**Proteome of mouse embryonic fibroblasts lacking CLPP, depleted of LONP1, or both**

Immortalized mouse embryonic fibroblasts were compared in four states: control cells, cells with a stable knockout of Clpp, control cells with Lonp1 knocked down by siRNA for 48 hours, and Clpp knockout cells with the same Lonp1 knockdown. CLPP is the proteolytic subunit of the ClpXP protease and LONP1 is the Lon protease. These are the two main proteases that degrade proteins in the mitochondrial matrix. Mutations in CLPP cause Perrault syndrome, and mutations in LONP1 cause CODAS syndrome. Whole-cell lysates were analysed by label-free proteomics.

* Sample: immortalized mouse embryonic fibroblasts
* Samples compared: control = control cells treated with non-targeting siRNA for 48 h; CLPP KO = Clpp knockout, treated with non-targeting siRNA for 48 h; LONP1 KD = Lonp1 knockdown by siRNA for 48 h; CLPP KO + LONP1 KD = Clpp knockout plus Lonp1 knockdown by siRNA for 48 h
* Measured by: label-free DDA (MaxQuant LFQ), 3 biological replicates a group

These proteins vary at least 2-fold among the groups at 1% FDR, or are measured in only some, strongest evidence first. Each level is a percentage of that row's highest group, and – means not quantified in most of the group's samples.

| gene | protein id | control | CLPP KO | LONP1 KD | CLPP KO + LONP1 KD |
| --- | --- | --- | --- | --- | --- |
| Col1a2 | Q01149 | 72 | 100 | 6 | 24 |
| Isg15 | Q64339 | 12 | 100 | 9 | 69 |
| Ifit1 | Q64282 | 3 | 100 | 3 | 64 |
| Mlkl | Q9D2Y4 | 6 | 71 | 27 | 100 |
| Col5a2 | Q3U962 | 45 | 100 | 10 | 37 |
| Col1a1 | P11087 | 100 | 55 | 20 | 15 |
| Ndufs2 | Q91WD5 | 9 | 19 | 84 | 100 |
| Rigi | Q6Q899 | 30 | 100 | 13 | 56 |
| Celf2 | Q9Z0H4 | 24 | 100 | 15 | 65 |
| Cotl1 | Q9CQI6 | 100 | 21 | 52 | 15 |
| Ndufb9 | Q9CQJ8 | 12 | – | 98 | 100 |
| Ckb | Q04447 | 100 | 22 | 58 | 16 |
| Tagln | P37804 | 100 | 58 | 33 | 26 |
| Stat1 | P42225 | 37 | 100 | 23 | 78 |
| Fn1 | P11276 | 100 | 73 | 29 | 34 |
| Ifi204 | P0DOV2 | 28 | 100 | 26 | 74 |
| Rcn3 | Q8BH97 | 100 | 23 | 50 | 13 |
| Fhl1 | P97447 | 40 | 100 | 24 | 77 |
| Ripk3 | Q9QZL0 | 31 | 89 | 38 | 100 |
| Mcam | Q8R2Y2 | 52 | 100 | 11 | 29 |
| Mrpl13 | Q9D1P0 | 14 | 31 | 100 | 96 |
| Hspb1 | P14602 | 84 | 25 | 100 | 43 |
| Rnf213 | E9Q555 | 42 | 100 | 34 | 82 |
| Yars1 | Q91WQ3 | 99 | 100 | 32 | 40 |
| Col5a1 | O88207 | 100 | 72 | 22 | 18 |
| Mrpl22 | Q8BU88 | 19 | 27 | 90 | 100 |
| Mrc2 | Q64449 | 100 | 36 | 53 | 15 |
| Mrpl28 | Q9D1B9 | 16 | 32 | 99 | 100 |
| Ndufs8 | Q8K3J1 | 26 | 24 | 97 | 100 |
| RO60 | O08848 | 100 | 72 | 26 | 30 |
| Ndufv1 | Q91YT0 | 25 | 49 | 83 | 100 |
| Egfr | Q01279 | 100 | 48 | 57 | 18 |
| Actc1/Acta1 | P68033 | 100 | 86 | 32 | 54 |
| Ndufs3 | Q9DCT2 | 23 | 21 | 86 | 100 |
| Pdia5 | Q921X9 | 46 | 100 | 32 | 85 |
| Pcolce | Q61398 | 100 | 89 | 32 | 39 |
| Oxr1 | Q4KMM3 | – | 100 | 18 | 68 |
| Ifitm3 | Q9CQW9 | 39 | 100 | 27 | 66 |
| Filip1l | Q6P6L0 | 82 | 100 | 27 | 52 |
| Ccn1 | P18406 | 80 | 100 | 28 | 56 |
| P4ha2 | Q60716 | 87 | 100 | 36 | 44 |
| Ifi211 | P0DOV1 | 37 | 100 | 35 | 80 |
| Uqcrc1 | Q9CZ13 | 30 | 46 | 74 | 100 |
| Tmem263 | Q9DAM7 | 88 | 100 | 31 | 42 |
| Parp9 | Q8CAS9 | 22 | 100 | – | 52 |
| Bgn | P28653 | 81 | 100 | 23 | 40 |
| Blvrb | Q923D2 | 30 | – | 100 | 27 |
| Mrpl21 | Q9D1N9 | 26 | 38 | 96 | 100 |
| Gfer | P56213 | 37 | 29 | 100 | 54 |
| Cavin2 | Q63918 | 51 | 100 | 40 | 78 |
| Pmpcb | Q9CXT8 | 35 | 56 | 82 | 100 |
| Cnn2 | Q08093 | 95 | 100 | 37 | 47 |
| Ndufa9 | Q9DC69 | 34 | 27 | 72 | 100 |
| Fbln2 | P37889 | 64 | 100 | 27 | 53 |
| Gatm | Q9D964 | – | 28 | 29 | 100 |
| Grb10 | Q60760 | 35 | 100 | – | 70 |
| Dab2 | P98078 | 100 | 43 | 97 | 37 |
| Itpa | Q9D892 | 38 | 41 | 98 | 100 |
| Rrm1 | P07742 | 63 | 44 | 100 | 59 |
| Vcam1 | P29533 | 33 | 100 | – | 58 |
| Ece1 | Q4PZA2 | 36 | 83 | 31 | 100 |
| Luzp1 | Q8R4U7 | 62 | 100 | 24 | 27 |
| Ak1 | Q9R0Y5 | 61 | 28 | 100 | 46 |
| Lamb1 | P02469 | 100 | 93 | 46 | 44 |
| Sparc | P07214 | 100 | 84 | 44 | 43 |
| Tgm2 | P21981 | 100 | 95 | 33 | 74 |
| Ndufa2 | Q9CQ75 | 34 | 37 | 86 | 100 |
| Ndufa6 | Q9CQZ5 | 28 | 28 | 54 | 100 |
| Gbp3 | Q61107 | 26 | 100 | – | 66 |
| Nedd4 | P46935 | 82 | 100 | 46 | 62 |
| Marcks | P26645 | 100 | 84 | 68 | 18 |
| Ca13 | Q9D6N1 | 33 | 100 | 34 | 91 |
| Mrpl24 | Q9CQ06 | 29 | 48 | 52 | 100 |
| Mfge8 | P21956 | 100 | 91 | 61 | 42 |
| Ipo7 | Q9EPL8 | 100 | 74 | 56 | 47 |
| Mrpl16 | Q99N93 | – | 31 | 97 | 100 |
| Pml | Q60953 | 44 | 87 | 59 | 100 |
| Ass1 | P16460 | 43 | 86 | 49 | 100 |
| Zyx | Q62523 | 96 | 100 | 43 | 51 |
| Ndufa10 | Q99LC3 | 40 | 50 | 98 | 100 |
| Minpp1 | Q9Z2L6 | 100 | 59 | 51 | 29 |
| Nfu1 | Q9QZ23 | 38 | 78 | 57 | 100 |
| Ddah2 | Q99LD8 | 100 | 47 | 59 | 31 |
| Slfn9 | B1ARD6 | 44 | 100 | 53 | 85 |
| Mrps6 | P58064 | 39 | 56 | 100 | 100 |
| Metap2 | O08663 | 100 | 58 | 69 | 44 |
| Stxbp1 | O08599 | 46 | 61 | 98 | 100 |
| Ero1a | Q8R180 | 100 | 87 | 46 | 57 |
| B2m | P01887 | 56 | 100 | 42 | 61 |
| Trap1 | Q9CQN1 | 41 | 76 | 60 | 100 |
| Itga3 | Q62470 | 57 | 100 | 44 | 70 |
| Fth1 | P09528 | 73 | 45 | 100 | 58 |
| Mmp14 | P53690 | 100 | 57 | 48 | 38 |
| Col6a1 | Q04857 | 100 | 55 | 38 | – |
| Uchl1 | Q9R0P9 | 58 | 48 | 100 | 46 |
| Aif1l | Q9EQX4 | 100 | 58 | 66 | 39 |
| Palld | Q9ET54 | 100 | 96 | 49 | 48 |
| Gstm1 | P10649 | 79 | 45 | 100 | 67 |
| Mrpl9 | Q99N94 | 32 | 43 | 65 | 100 |
| Suclg2 | Q9Z2I8 | 31 | 49 | 61 | 100 |
| Noct | O35710 | 41 | 82 | 70 | 100 |
| Hmox1 | P14901 | 68 | 44 | 100 | 75 |
| Acadl | P51174 | 41 | 74 | 73 | 100 |
| Gnpda1 | O88958 | 48 | 76 | 48 | 100 |
| Mrps22 | Q9CXW2 | 43 | 67 | 73 | 100 |
| Ndufs1 | Q91VD9 | 42 | 48 | 88 | 100 |
| Cryab | P23927 | 100 | 46 | 64 | 43 |
| Tubb2b | Q9CWF2 | 100 | 56 | 78 | 42 |
| Mrpl14 | Q9D1I6 | 39 | 50 | 100 | 91 |
| Ttf2 | Q5NC05 | 61 | 100 | 33 | 63 |
| Pdk3 | Q922H2 | 42 | 59 | 99 | 100 |
| H2-D1/H2-L | P01899 | 56 | 100 | 43 | 72 |
| Sdhaf2 | Q8C6I2 | 43 | 89 | 90 | 100 |
| Fstl1 | Q62356 | 100 | 81 | 47 | 56 |
| Cc2d1b | Q8BRN9 | 36 | 68 | 56 | 100 |
| Mrps2 | Q924T2 | 38 | 49 | 67 | 100 |
| Ndufv2 | Q9D6J6 | 43 | 73 | 100 | 86 |
| Klc2 | O88448 | 53 | 46 | 100 | 87 |
| Adar | Q99MU3 | 47 | 100 | 44 | 76 |
| Irgm1 | Q60766 | 34 | 100 | – | 49 |
| Tomm34 | Q9CYG7 | 100 | 79 | 49 | 45 |
| Cgnl1 | Q6AW69 | 54 | 100 | 46 | 76 |
| Grpel2 | O88396 | – | 44 | 78 | 100 |
| Tuba4a | P68368 | 45 | 69 | 75 | 100 |
| Mrpl38 | Q8K2M0 | 43 | 66 | 78 | 100 |
| Glg1 | Q61543 | 80 | 46 | 100 | 70 |
| Mrps10 | Q80ZK0 | 41 | 54 | 100 | 87 |
| Gls | D3Z7P3 | 42 | 80 | 72 | 100 |
| Fblim1 | Q71FD7 | 70 | 100 | 44 | 56 |
| Ttk | P35761 | 58 | 100 | 44 | 69 |
| Cth | Q8VCN5 | 65 | 72 | 45 | 100 |
| Mrpl3 | Q99N95 | 47 | 66 | 85 | 100 |
| Dnaja3 | Q99M87 | 37 | 66 | 52 | 100 |
| Atp5f1b | P56480 | 46 | 53 | 93 | 100 |
| Gpx4 | O70325 | 56 | 86 | 48 | 100 |
| Spats2 | Q8K1N4 | 100 | 65 | 58 | 41 |
| Isyna1 | Q9JHU9 | 62 | 45 | 100 | 67 |
| Fmn1 | Q05860 | 53 | 70 | 34 | 100 |
| Sdha | Q8K2B3 | 45 | 70 | 83 | 100 |
| H2-K1 | P01901 | 55 | 100 | 47 | 84 |
| Poldip2 | Q91VA6 | 49 | 80 | 99 | 100 |
| Mov10 | P23249 | 65 | 100 | 48 | 77 |
| Fam83h | Q148V8 | 40 | 47 | 74 | 100 |
| Trim25 | Q61510 | 49 | 100 | – | 52 |
| Mrpl10 | Q3TBW2 | 47 | 47 | 95 | 100 |
| Cav1 | P49817 | 69 | 100 | 49 | 73 |
| Mrps9 | Q9D7N3 | 45 | 58 | 82 | 100 |
| Dus3l | Q91XI1 | 62 | 44 | 100 | 60 |
| Scpep1 | Q920A5 | 100 | 86 | 48 | 55 |
| Tia1 | P52912 | 63 | 92 | 48 | 100 |
| Atp5pb | Q9CQQ7 | 42 | 50 | 91 | 100 |
| Hspbap1 | Q8BK58 | 47 | 88 | 51 | 100 |
| Bcar1 | Q61140 | 63 | 100 | 45 | 62 |
| Mrps7 | Q80X85 | 41 | 57 | 100 | 81 |
| Hmga2 | P52927 | 45 | 86 | 75 | 100 |
| Aldh2 | P47738 | 48 | 45 | 100 | 69 |
| Ifi30 | Q9ESY9 | 35 | 42 | 78 | 100 |
| Uqcrfs1 | Q9CR68 | 49 | 50 | 100 | 73 |
| Dpp7 | Q9ET22 | 56 | 75 | 47 | 100 |
| Tmed5 | Q9CXE7 | 85 | 100 | 47 | 55 |
| Etfa | Q99LC5 | 46 | 60 | 70 | 100 |
| Helz2 | E9QAM5 | 67 | 100 | 40 | 83 |
| Gfm1 | Q8K0D5 | 46 | 79 | 85 | 100 |
| Clpx | Q9JHS4 | 42 | 78 | 71 | 100 |
| Mrps24 | Q9CQV5 | 44 | 50 | 100 | 73 |
| Slc38a2 | Q8CFE6 | 100 | 58 | 54 | 49 |
| Ube3a | O08759 | 100 | 68 | 55 | 45 |
| Gja1 | P23242 | 100 | 91 | – | 44 |
| Mrps16 | Q9CPX7 | 47 | 61 | 100 | 98 |
| Mrpl33 | Q9CQP0 | 48 | 44 | 100 | 79 |
| Mrps25 | Q9D125 | 46 | 58 | 87 | 100 |
| Pccb | Q99MN9 | 43 | 53 | 79 | 100 |
| Ttc39b | Q8BYY4 | 60 | 100 | 47 | 72 |
| Fhl3 | Q9R059 | 80 | 100 | 49 | 61 |
| Mrpl39 | Q9JKF7 | 46 | 57 | 60 | 100 |
| Ccdc88a | Q5SNZ0 | 100 | – | 54 | 41 |
| Ergic1 | Q9DC16 | 100 | 83 | 56 | 47 |
| Stxbp2 | Q64324 | 44 | 68 | 55 | 100 |
| Ndufaf7 | Q9CWG8 | 40 | – | 100 | 87 |
| Mrpl47 | Q8K2Y7 | 48 | 73 | 77 | 100 |
| Mrps34 | Q9JIK9 | 47 | 49 | 100 | 77 |
| Clcn5 | Q9WVD4 | 58 | 100 | 43 | 80 |
| Zranb2 | Q9R020 | 75 | 100 | 45 | 72 |
| Strbp | Q91WM1 | 58 | 100 | 44 | 71 |
| Glrx2 | Q923X4 | – | 43 | 100 | 60 |
| Gigyf1 | Q99MR1 | 49 | 51 | 100 | 82 |
| Eif4a2 | P10630 | 64 | 100 | 49 | 98 |
| Qtrt1 | Q9JMA2 | 49 | 51 | 78 | 100 |
| Pak1 | O88643 | 94 | – | 100 | 45 |
| Hs1bp3 | Q3TC93 | 49 | 100 | 53 | 96 |
| Rex1bd | Q9CYZ6 | 50 | 60 | 100 | 83 |
| Fech | P22315 | 52 | 49 | 72 | 100 |
| Dnaaf10 | Q8BGF3 | 78 | 50 | 100 | 90 |

Interferon-stimulated proteins such as ISG15, IFIT1, RIG-I, STAT1 and IFI204 peak in CLPP-deficient cells and stay raised when LONP1 is also depleted. This fits the known link between CLPP loss and an innate immune response to mitochondrial stress. Complex I subunits (Ndufs2, Ndufb9, Ndufs8, Ndufv1) and mitoribosomal proteins are highest wherever LONP1 is knocked down, as expected if these matrix proteins accumulate when their main protease is lost; the Clpp knockout is a separately derived stable line, so some differences that follow Clpp genotype, such as those in Ckb and Cotl1, may reflect clonal variation rather than protease loss.